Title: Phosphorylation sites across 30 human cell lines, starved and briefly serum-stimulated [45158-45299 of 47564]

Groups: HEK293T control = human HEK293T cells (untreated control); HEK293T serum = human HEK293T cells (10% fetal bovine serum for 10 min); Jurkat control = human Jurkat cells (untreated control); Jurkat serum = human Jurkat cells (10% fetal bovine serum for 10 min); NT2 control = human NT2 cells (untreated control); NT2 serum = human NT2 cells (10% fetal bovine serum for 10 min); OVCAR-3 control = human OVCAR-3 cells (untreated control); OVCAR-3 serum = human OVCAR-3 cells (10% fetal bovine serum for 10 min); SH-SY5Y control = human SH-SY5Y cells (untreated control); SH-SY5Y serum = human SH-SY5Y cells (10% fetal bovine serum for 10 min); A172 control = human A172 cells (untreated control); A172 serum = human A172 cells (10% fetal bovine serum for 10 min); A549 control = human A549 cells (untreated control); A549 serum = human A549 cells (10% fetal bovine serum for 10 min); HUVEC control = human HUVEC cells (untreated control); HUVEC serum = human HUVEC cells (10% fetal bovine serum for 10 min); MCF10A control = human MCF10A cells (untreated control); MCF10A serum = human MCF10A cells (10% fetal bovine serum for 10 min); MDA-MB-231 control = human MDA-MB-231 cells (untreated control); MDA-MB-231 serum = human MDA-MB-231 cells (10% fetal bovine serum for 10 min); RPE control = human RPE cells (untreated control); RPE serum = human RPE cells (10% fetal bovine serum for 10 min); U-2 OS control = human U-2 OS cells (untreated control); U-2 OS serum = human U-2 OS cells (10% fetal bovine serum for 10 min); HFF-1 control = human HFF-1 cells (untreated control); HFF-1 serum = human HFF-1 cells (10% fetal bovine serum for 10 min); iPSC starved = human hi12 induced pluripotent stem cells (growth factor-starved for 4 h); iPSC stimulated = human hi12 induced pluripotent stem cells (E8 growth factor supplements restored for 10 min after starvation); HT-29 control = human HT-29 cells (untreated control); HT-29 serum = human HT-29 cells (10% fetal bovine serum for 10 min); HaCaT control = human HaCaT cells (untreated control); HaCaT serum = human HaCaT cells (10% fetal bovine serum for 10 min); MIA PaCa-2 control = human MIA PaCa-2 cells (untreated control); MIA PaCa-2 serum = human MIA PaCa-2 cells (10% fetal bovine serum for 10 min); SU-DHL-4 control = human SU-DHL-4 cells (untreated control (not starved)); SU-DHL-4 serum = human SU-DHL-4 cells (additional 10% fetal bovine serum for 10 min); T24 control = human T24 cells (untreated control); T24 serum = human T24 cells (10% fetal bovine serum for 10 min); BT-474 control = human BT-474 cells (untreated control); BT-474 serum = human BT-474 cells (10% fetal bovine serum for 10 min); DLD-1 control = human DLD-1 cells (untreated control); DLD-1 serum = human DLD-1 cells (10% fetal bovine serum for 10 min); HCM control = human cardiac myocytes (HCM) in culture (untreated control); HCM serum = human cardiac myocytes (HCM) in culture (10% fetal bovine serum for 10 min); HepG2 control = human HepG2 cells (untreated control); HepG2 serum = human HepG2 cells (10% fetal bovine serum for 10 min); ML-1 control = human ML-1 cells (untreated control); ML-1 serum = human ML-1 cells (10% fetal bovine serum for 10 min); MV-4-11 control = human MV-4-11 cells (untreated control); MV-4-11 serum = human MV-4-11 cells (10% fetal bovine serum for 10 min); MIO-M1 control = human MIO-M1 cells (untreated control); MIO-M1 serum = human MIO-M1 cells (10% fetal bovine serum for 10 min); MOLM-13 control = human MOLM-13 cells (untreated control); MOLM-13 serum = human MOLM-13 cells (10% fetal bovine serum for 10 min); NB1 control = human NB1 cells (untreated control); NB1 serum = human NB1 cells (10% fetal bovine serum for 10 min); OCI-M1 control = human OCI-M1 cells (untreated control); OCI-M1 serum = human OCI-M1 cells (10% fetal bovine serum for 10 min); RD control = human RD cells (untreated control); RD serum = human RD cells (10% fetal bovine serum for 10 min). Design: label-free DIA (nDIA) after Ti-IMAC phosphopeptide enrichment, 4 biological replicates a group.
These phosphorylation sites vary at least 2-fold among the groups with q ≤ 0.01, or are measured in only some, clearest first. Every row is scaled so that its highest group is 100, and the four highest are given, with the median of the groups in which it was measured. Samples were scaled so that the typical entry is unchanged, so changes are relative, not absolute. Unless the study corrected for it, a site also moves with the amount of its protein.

gene	residue	protein id	protein name	levels
NCK2	Y204	O43639	Cytoplasmic protein NCK2	iPSC stimulated (100), iPSC starved (12)
AMOTL1	S930	Q8IY63	Angiomotin-like protein 1	HaCaT control (100), T24 serum (78), T24 control (48), HaCaT serum (43), median of 6 (43)
ABTB2	S67	Q8N961	Ankyrin repeat and BTB/POZ domain-containing protein 2	OVCAR-3 serum (100), OVCAR-3 control (15)
INPPL1	S1257	O15357	Phosphatidylinositol 3,4,5-trisphosphate 5-phosphatase 2	MV-4-11 serum (100), OCI-M1 serum (73), OCI-M1 control (70), MV-4-11 control (58), median of 6 (58)
KRT4	S264	P19013	Keratin, type II cytoskeletal 4	HaCaT control (100), HaCaT serum (91), OVCAR-3 serum (27), OVCAR-3 control (21)
TCOF1	T310	Q13428	Treacle protein	OVCAR-3 serum (100), OVCAR-3 control (71), T24 control (34), T24 serum (13)
FAM83B	T967	Q5T0W9	Protein FAM83B	OVCAR-3 serum (100), OVCAR-3 control (88), MCF10A serum (40), MCF10A control (12)
MAP4	S495 and/or T496	P27816	Microtubule-associated protein 4	MIO-M1 control (100), MIO-M1 serum (96), HUVEC control (96), HUVEC serum (55), median of 6 (55)
TM9SF2	S93	Q99805	Transmembrane 9 superfamily member 2	MOLM-13 serum (100), MOLM-13 control (69), ML-1 control (20), ML-1 serum (17)
PRDX1	S126	Q06830	Peroxiredoxin-1	Jurkat control (100), SU-DHL-4 control (38), SU-DHL-4 serum (17), Jurkat serum (11)
KRT81	T2	Q14533	Keratin, type II cuticular Hb1	A549 control (100), A549 serum (9)
WNK2	T1611	Q9Y3S1	Serine/threonine-protein kinase WNK2	HepG2 control (100), NB1 serum (99), HepG2 serum (94), BT-474 serum (58), median of 6 (58)
FOXJ2	S435	Q9P0K8	Forkhead box protein J2	MV-4-11 serum (100), MV-4-11 control (56), Jurkat serum (29), Jurkat control (10)
CAMSAP2	T865	Q08AD1	Calmodulin-regulated spectrin-associated protein 2	NB1 control (100), NB1 serum (10)
PKP4	T507	Q99569	Plakophilin-4	HepG2 serum (100), HepG2 control (81), ML-1 serum (57), ML-1 control (51), median of 6 (51)
SPTBN1	S956	Q01082	Spectrin beta chain, non-erythrocytic 1	HCM control (100), HepG2 serum (60), DLD-1 serum (57), DLD-1 control (38), median of 6 (38)
ARHGEF28	T576	Q8N1W1	Rho guanine nucleotide exchange factor 28	HT-29 control (100), T24 serum (86), T24 control (68), HT-29 serum (45), median of 6 (45)
USP1	T402	O94782	Ubiquitin carboxyl-terminal hydrolase 1	MOLM-13 serum (100), MOLM-13 control (11)
GRB14	S20	Q14449	Growth factor receptor-bound protein 14	HT-29 serum (100), HT-29 control (98), A549 control (73), iPSC stimulated (51), median of 10 (44)
VPS9D1	S328	Q9Y2B5	VPS9 domain-containing protein 1	MIO-M1 serum (100), HCM serum (54), RPE control (22), MIO-M1 control (22), median of 6 (22)
EVPL	S1575	Q92817	Envoplakin	HepG2 serum (100), HepG2 control (49), HT-29 serum (21), HT-29 control (14)
FLI1	S215	Q01543	Friend leukemia integration 1 transcription factor	SU-DHL-4 serum (100), SU-DHL-4 control (12)
STK33	S43	Q9BYT3	Serine/threonine-protein kinase 33	RD control (100), RD serum (11)
ZFPL1	T223	O95159	Zinc finger protein-like 1	T24 serum (100), OVCAR-3 serum (92), T24 control (54), OVCAR-3 control (13)
DOP1A	S2421	Q5JWR5	Protein DOP1A	HT-29 serum (100), HT-29 control (83), BT-474 control (31), BT-474 serum (16)
MAST3	S66	O60307	Microtubule-associated serine/threonine-protein kinase 3	SU-DHL-4 serum (100), SU-DHL-4 control (98), Jurkat serum (20), Jurkat control (20)
PHIP	T99	Q8WWQ0	PH-interacting protein	OCI-M1 serum (100), OCI-M1 control (11)
PPM1G	S240	O15355	Protein phosphatase 1G	MOLM-13 serum (100), MOLM-13 control (16)
EXPH5	T279	Q8NEV8	Exophilin-5	HaCaT control (100), HT-29 serum (51), HT-29 control (42), OVCAR-3 control (41), median of 8 (35)
HMGCS1	T490	Q01581	Hydroxymethylglutaryl-CoA synthase, cytoplasmic	Jurkat serum (100), Jurkat control (72), NT2 serum (63), NT2 control (11)
ARFGEF3	S2103	Q5TH69	Brefeldin A-inhibited guanine nucleotide-exchange protein 3	RD control (100), BT-474 control (71), RD serum (16), BT-474 serum (11)
LIMCH1	T672	Q9UPQ0	LIM and calponin homology domains-containing protein 1	A172 serum (100), A172 control (14)
EXPH5	T1021	Q8NEV8	Exophilin-5	HaCaT serum (100), DLD-1 control (45), HaCaT control (39), DLD-1 serum (11)
TALDO1	T231	P37837	Transaldolase	MV-4-11 serum (100), MV-4-11 control (63), MOLM-13 serum (30), MOLM-13 control (16)
NKAP	S288	Q8N5F7	NF-kappa-B-activating protein	NT2 control (100), NT2 serum (71), Jurkat serum (48), Jurkat control (47), median of 8 (34)
DAPK1	S313	P53355	Death-associated protein kinase 1	HUVEC control (100), HUVEC serum (30), RD control (21), RD serum (13)
PCDHGC3	S732	Q9UN70	Protocadherin gamma-C3	MIO-M1 serum (100), ML-1 control (31), MIO-M1 control (15), ML-1 serum (10)
PRR36	T26	Q9H6K5	Proline-rich protein 36	OVCAR-3 control (100), OVCAR-3 serum (54), SH-SY5Y serum (50), SH-SY5Y control (30), median of 8 (25)
CLCN6	S684	P51797	H(+)/Cl(-) exchange transporter 6	MIA PaCa-2 control (100), MIA PaCa-2 serum (9)
RTN4	S920	Q9NQC3	Reticulon-4	RD control (100), RD serum (88), NT2 serum (45), NT2 control (33), median of 6 (33)
AMOTL1	S924	Q8IY63	Angiomotin-like protein 1	HaCaT control (100), T24 serum (78), T24 control (48), HaCaT serum (43), median of 6 (43)
CABIN1	T1814	Q9Y6J0	Calcineurin-binding protein cabin-1	HUVEC serum (100), iPSC stimulated (73), U-2 OS serum (63), iPSC starved (58), median of 12 (52)
ZNF616	T3	Q08AN1	Zinc finger protein 616	MOLM-13 control (100), MOLM-13 serum (76), OCI-M1 serum (15), OCI-M1 control (12)
HSP90AB1	S63	P08238	Heat shock protein HSP 90-beta	Jurkat control (100), Jurkat serum (48), SU-DHL-4 control (31), SU-DHL-4 serum (11)
MROH1	S718	Q8NDA8	Maestro heat-like repeat-containing protein family member 1	HUVEC control (100), HUVEC serum (99), MOLM-13 serum (66), MOLM-13 control (38), median of 6 (38)
KRT6A	S76	P02538	Keratin, type II cytoskeletal 6A	MCF10A control (100), MCF10A serum (80), HaCaT control (40), HaCaT serum (35)
CASKIN1	T779	Q8WXD9	Caskin-1	NB1 serum (100), NB1 control (59), SH-SY5Y control (19), SH-SY5Y serum (11)
HIPK2	T119	Q9H2X6	Homeodomain-interacting protein kinase 2	HepG2 control (100), HepG2 serum (28), iPSC starved (20), iPSC stimulated (18)
SNRNP200	T1428	O75643	U5 small nuclear ribonucleoprotein 200 kDa helicase	Jurkat serum (100), OCI-M1 serum (85), Jurkat control (76), DLD-1 control (67), median of 10 (55)
KCT2	S256	Q8NC54	Keratinocyte-associated transmembrane protein 2	RPE control (100), T24 control (87), ML-1 serum (80), MIO-M1 serum (76), median of 16 (44)
ULK1	S583	O75385	Serine/threonine-protein kinase ULK1	Jurkat serum (100), Jurkat control (51), OVCAR-3 serum (42), iPSC stimulated (27), median of 6 (27)
CNST	S335	Q6PJW8	Consortin	NB1 control (100), NB1 serum (10)
TBC1D4	S66	O60343	TBC1 domain family member 4	SU-DHL-4 control (100), SU-DHL-4 serum (12)
SPP1	S63	P10451	Osteopontin	iPSC stimulated (100), iPSC starved (57), A549 control (40), A549 serum (27), median of 8 (27)
MAP1A	S1160	P78559	Microtubule-associated protein 1A	A172 serum (100), A172 control (70), U-2 OS serum (49), RD serum (36), median of 8 (35)
CCDC88A	T1397	Q3V6T2	Girdin	OCI-M1 control (100), iPSC stimulated (79), OCI-M1 serum (32), iPSC starved (13)
SCFD2	S268	Q8WU76	Sec1 family domain-containing protein 2	MOLM-13 serum (100), MOLM-13 control (81), OCI-M1 control (21), OCI-M1 serum (19)
PLCB2	S888	Q00722	1-phosphatidylinositol 4,5-bisphosphate phosphodiesterase beta-2	MV-4-11 control (100), MV-4-11 serum (76), MOLM-13 serum (21), MOLM-13 control (21)
TNKS1BP1	Y940	Q9C0C2	182 kDa tankyrase-1-binding protein	HCM control (100), BT-474 control (73), BT-474 serum (59), MCF10A control (48), median of 8 (45)
PRRC2B	Y749	Q5JSZ5	Protein PRRC2B	MIA PaCa-2 serum (100), MIA PaCa-2 control (9)
GRK2	T234	P25098	Beta-adrenergic receptor kinase 1	SU-DHL-4 control (100), SU-DHL-4 serum (47), MV-4-11 control (31), MV-4-11 serum (19)
ARMC10	T338	Q8N2F6	Armadillo repeat-containing protein 10	HaCaT control (100), HaCaT serum (78), MIA PaCa-2 serum (49), U-2 OS control (49), median of 6 (49)
ZBTB48	T373	P10074	Zinc finger and BTB domain-containing protein 48	OCI-M1 control (100), OCI-M1 serum (75), DLD-1 control (17), DLD-1 serum (13)
STX11	T241	O75558	Syntaxin-11	MOLM-13 serum (100), MOLM-13 control (90), HCM serum (70), OCI-M1 control (47), median of 12 (34)
SLC38A6	S7	Q8IZM9	Solute carrier family 38 member 6	HCM serum (100), OCI-M1 serum (95), RD serum (75), HCM control (74), median of 8 (61)
E2F4	T224	Q16254	Transcription factor E2F4	SU-DHL-4 control (100), SU-DHL-4 serum (55), SH-SY5Y control (20), SH-SY5Y serum (12)
LMNB2	S265	Q03252	Lamin-B2	MOLM-13 control (100), MOLM-13 serum (94), MV-4-11 serum (76), MV-4-11 control (67), median of 12 (56)
SVIL	T1227	O95425	Supervillin	A549 serum (100), MOLM-13 control (88), A549 control (75), MOLM-13 serum (9)
CCDC88B	S1129	A6NC98	Coiled-coil domain-containing protein 88B	SU-DHL-4 control (100), SU-DHL-4 serum (49), MV-4-11 serum (40), MV-4-11 control (12)
PALS2	S276	Q9NZW5	Protein PALS2	OCI-M1 serum (100), OCI-M1 control (10)
RPS13	S14	P62277	Small ribosomal subunit protein uS15	MV-4-11 serum (100), MV-4-11 control (82), MOLM-13 control (55), SU-DHL-4 control (49), median of 8 (49)
PMF1	S11	Q6P1K2	Polyamine-modulated factor 1	Jurkat control (100), Jurkat serum (14)
DLGAP5	S556	Q15398	Disks large-associated protein 5	iPSC starved (100), iPSC stimulated (14)
CKAP4	S427	Q07065	Cytoskeleton-associated protein 4	SU-DHL-4 serum (100), SU-DHL-4 control (82), A172 control (20), A172 serum (18)
EIF3B	T710	P55884	Eukaryotic translation initiation factor 3 subunit B	MOLM-13 serum (100), MOLM-13 control (60), HCM control (23), HCM serum (11)
NUP35	T275	Q8NFH5	Nucleoporin NUP35	MDA-MB-231 serum (100), MDA-MB-231 control (9)
SIT1	S102	Q9Y3P8	Signaling threshold-regulating transmembrane adapter 1	SU-DHL-4 serum (100), SU-DHL-4 control (45), Jurkat serum (34), Jurkat control (22)
FLNA	T1569	P21333	Filamin-A	DLD-1 control (100), HUVEC control (98), HUVEC serum (80), DLD-1 serum (11)
RRP1B	S702	Q14684	Ribosomal RNA processing protein 1 homolog B	NT2 control (100), HEK293T control (50), iPSC stimulated (37), NT2 serum (31), median of 6 (31)
DPYSL4	S540	O14531	Dihydropyrimidinase-related protein 4	NB1 control (100), NB1 serum (54), A172 control (23), A172 serum (9)
AKAP9	S3118	Q99996	A-kinase anchor protein 9	OCI-M1 serum (100), OCI-M1 control (93), SU-DHL-4 control (39), SU-DHL-4 serum (21)
SZT2	S2010	Q5T011	KICSTOR complex protein SZT2	MV-4-11 serum (100), ML-1 serum (48), MV-4-11 control (43), DLD-1 serum (43), median of 8 (40)
DLC1	S1296	Q96QB1	Rho GTPase-activating protein 7	HUVEC control (100), HUVEC serum (11)
SCRT1	S344	Q9BWW7	Transcriptional repressor scratch 1	NB1 serum (100), NB1 control (85), SH-SY5Y control (41), SH-SY5Y serum (37)
PDE3A	S1113	Q14432	cGMP-inhibited 3',5'-cyclic phosphodiesterase 3A	ML-1 control (100), ML-1 serum (11)
CCDC88C	Y1185	Q9P219	Protein Daple	HepG2 serum (100), HepG2 control (67), HT-29 serum (29), HT-29 control (18)
PIP5K1C	S478	O60331	Phosphatidylinositol 4-phosphate 5-kinase type-1 gamma	HCM control (100), HCM serum (80), HT-29 control (48), NT2 serum (33), median of 6 (33)
HSPG2	S2986	P98160	Basement membrane-specific heparan sulfate proteoglycan core protein	HUVEC control (100), HUVEC serum (42), HCM control (37), HCM serum (14)
MCC	S715	P23508	Colorectal mutant cancer protein	HUVEC control (100), HUVEC serum (96), HFF-1 control (44), HFF-1 serum (14)
ERBB3	S1207	P21860	Receptor tyrosine-protein kinase erbB-3	U-2 OS serum (100), U-2 OS control (12)
PAN3	S384	Q58A45	PAN2-PAN3 deadenylation complex subunit PAN3	A549 serum (100), HEK293T control (83), HEK293T serum (15), A549 control (14)
E2F7	S833	Q96AV8	Transcription factor E2F7	MIO-M1 serum (100), MIO-M1 control (11)
SF3B3	T943	Q15393	Splicing factor 3B subunit 3	MOLM-13 serum (100), MOLM-13 control (81), MV-4-11 serum (29), MV-4-11 control (22)
DAXX	S675	Q9UER7	Death domain-associated protein 6	MIA PaCa-2 serum (100), MIA PaCa-2 control (12)
MYT1L	S864	Q9UL68	Myelin transcription factor 1-like protein	NB1 serum (100), NB1 control (90), SH-SY5Y control (38), SH-SY5Y serum (30)
CDC42EP4	S307	Q9H3Q1	Cdc42 effector protein 4	OVCAR-3 serum (100), OVCAR-3 control (72), ML-1 serum (42), HT-29 control (32), median of 10 (30)
KIF26B	S36	Q2KJY2	Kinesin-like protein KIF26B	NB1 control (100), NB1 serum (31), SH-SY5Y serum (18), SH-SY5Y control (16)
PCM1	T1699	Q15154	Pericentriolar material 1 protein	SH-SY5Y serum (100), MIO-M1 control (31), SH-SY5Y control (10), MIO-M1 serum (10)
MAST3	T53	O60307	Microtubule-associated serine/threonine-protein kinase 3	A172 serum (100), RD control (86), U-2 OS control (68), Jurkat control (52), median of 14 (33)
PPIA	T107	P62937	Peptidyl-prolyl cis-trans isomerase A	Jurkat serum (100), Jurkat control (42), MOLM-13 control (25), MOLM-13 serum (16)
FGD5	S1328	Q6ZNL6	FYVE, RhoGEF and PH domain-containing protein 5	HUVEC control (100), HUVEC serum (81), NT2 serum (17), NT2 control (15)
SIK1B	T473	A0A0B4J2F2		ML-1 control (100), ML-1 serum (91), MCF10A serum (61), RPE serum (49), median of 6 (49)
STK11IP	S392	Q8N1F8	Serine/threonine-protein kinase 11-interacting protein	MOLM-13 control (100), MOLM-13 serum (9)
RIPOR3	S384	Q96MK2	RIPOR family member 3	HFF-1 serum (100), HFF-1 control (97), T24 serum (95), OCI-M1 serum (83), median of 10 (65)
ZNF397	S353	Q8NF99	Zinc finger protein 397	MV-4-11 serum (100), MV-4-11 control (10)
TUFM	T110	P49411	Elongation factor Tu, mitochondrial	HepG2 serum (100), HepG2 control (10)
RIOK2	S382	Q9BVS4	Serine/threonine-protein kinase RIO2	ML-1 control (100), ML-1 serum (10)
PRKAR1A	S251	P10644	cAMP-dependent protein kinase type I-alpha regulatory subunit	RD serum (100), MIO-M1 serum (48), RD control (37), HFF-1 control (37), median of 10 (27)
FAM168B	Y80	A1KXE4	Myelin-associated neurite-outgrowth inhibitor	BT-474 control (100), HFF-1 control (47), HFF-1 serum (37), BT-474 serum (14)
LEMD3	S111	Q9Y2U8	Inner nuclear membrane protein Man1	T24 serum (100), RPE serum (71), T24 control (64), RPE control (13)
PRKCQ	S370	Q04759	Protein kinase C theta type	Jurkat control (100), Jurkat serum (39), OCI-M1 control (16), OCI-M1 serum (15)
CIC	S1563	Q96RK0	Protein capicua homolog	MIO-M1 control (100), DLD-1 serum (49), HepG2 serum (49), HepG2 control (27), median of 6 (27)
PEX12	T281	O00623	Peroxisome assembly protein 12	HepG2 serum (100), HepG2 control (81), HEK293T control (63), BT-474 control (25), median of 6 (25)
HCLS1	Y103	P14317	Hematopoietic lineage cell-specific protein	SU-DHL-4 serum (100), SU-DHL-4 control (97), MV-4-11 control (54), MV-4-11 serum (46), median of 6 (46)
NPHP4	S862	O75161	Nephrocystin-4	HCM control (100), RPE control (94), HEK293T serum (90), A172 serum (84), median of 14 (41)
RHBDL2	S11	Q9NX52	Rhomboid-related protein 2	RPE serum (100), RPE control (84), HepG2 control (49), HepG2 serum (42), median of 10 (33)
CEP192	Y320	Q8TEP8	Centrosomal protein of 192 kDa	RD serum (100), RD control (88), DLD-1 serum (71), OCI-M1 control (54), median of 8 (52)
ALPK3	T1667	Q96L96	Alpha-protein kinase 3	DLD-1 control (100), DLD-1 serum (55), MIA PaCa-2 control (15), MIA PaCa-2 serum (10)
CDCA5	Y146	Q96FF9	Sororin	OVCAR-3 serum (100), OVCAR-3 control (95), SU-DHL-4 control (34), SU-DHL-4 serum (29), median of 6 (29)
MAP3K20	T522	Q9NYL2	Mitogen-activated protein kinase kinase kinase 20	MV-4-11 control (100), OCI-M1 control (99), OCI-M1 serum (68), HT-29 control (65), median of 12 (33)
ARHGEF11	S213	O15085	Rho guanine nucleotide exchange factor 11	OVCAR-3 serum (100), OVCAR-3 control (13)
CHAMP1	S131	Q96JM3	Chromosome alignment-maintaining phosphoprotein 1	SU-DHL-4 serum (100), SU-DHL-4 control (14)
PPFIA1	S793	Q13136	Liprin-alpha-1	A172 control (100), RD serum (69), A172 serum (56), HEK293T control (46), median of 8 (29)
KIF13B	Y1450	Q9NQT8	Kinesin-like protein KIF13B	iPSC starved (100), iPSC stimulated (97), MIO-M1 serum (49), A549 control (44), median of 6 (44)
CACNA1H	S51	O95180	Voltage-dependent T-type calcium channel subunit alpha-1H	ML-1 control (100), NB1 control (71), NT2 control (28), ML-1 serum (24), median of 8 (12)
FSAF1	T105	Q8NDD1	40S small subunit processome assembly factor 1	MOLM-13 control (100), MOLM-13 serum (9)
ARHGAP21	S755	Q5T5U3	Rho GTPase-activating protein 21	DLD-1 serum (100), DLD-1 control (13)
DENND11	Y213	A4D1U4	DENN domain-containing protein 11	BT-474 serum (100), MV-4-11 control (93), MV-4-11 serum (53), MOLM-13 control (40), median of 6 (40)
ATAD5	S311	Q96QE3	ATPase family AAA domain-containing protein 5	MOLM-13 serum (100), Jurkat serum (75), MOLM-13 control (72), Jurkat control (60), median of 8 (39)
TNKS1BP1	S1195	Q9C0C2	182 kDa tankyrase-1-binding protein	T24 control (100), T24 serum (70), iPSC starved (38), iPSC stimulated (11)
RRM2	S118	P31350	Ribonucleoside-diphosphate reductase subunit M2	MOLM-13 serum (100), OCI-M1 serum (53), RD control (47), RD serum (41), median of 10 (33)
SPTY2D1	S507	Q68D10	Protein SPT2 homolog	HCM serum (100), RPE serum (25), HCM control (15), RPE control (10)
GPR143	S335	P51810	G-protein coupled receptor 143	iPSC stimulated (100), iPSC starved (20)
RAB11FIP1	S434	Q6WKZ4	Rab11 family-interacting protein 1	HEK293T serum (100), HEK293T control (75), DLD-1 serum (70), DLD-1 control (12)
TPR	S135	P12270	Nucleoprotein TPR	MOLM-13 serum (100), MOLM-13 control (80), OCI-M1 control (19), OCI-M1 serum (15)
ESYT1	Y803	Q9BSJ8	Extended synaptotagmin-1	MOLM-13 serum (100), MOLM-13 control (81), SU-DHL-4 serum (65), MV-4-11 serum (32), median of 6 (32)
DSG3	S985	P32926	Desmoglein-3	MCF10A control (100), HaCaT control (92), HaCaT serum (50), MCF10A serum (30)
PRKCSH	S451	P14314	Glucosidase 2 subunit beta	OCI-M1 serum (100), OCI-M1 control (92), MOLM-13 serum (49), MOLM-13 control (28)
BMP2K	T1037	Q9NSY1	BMP-2-inducible protein kinase	HEK293T control (100), iPSC starved (59), DLD-1 serum (22), NB1 serum (21), median of 8 (18)
MAGI2	S1397	Q86UL8	Membrane-associated guanylate kinase, WW and PDZ domain-containing protein 2	HFF-1 control (100), HFF-1 serum (18)
PCLO	S3835	Q9Y6V0	Protein piccolo	NB1 serum (100), NB1 control (71), SH-SY5Y serum (62), SH-SY5Y control (45), median of 6 (45)
KIF1B	Y1167	O60333	Kinesin-like protein KIF1B	OVCAR-3 control (100), OVCAR-3 serum (98), OCI-M1 control (24), OCI-M1 serum (15)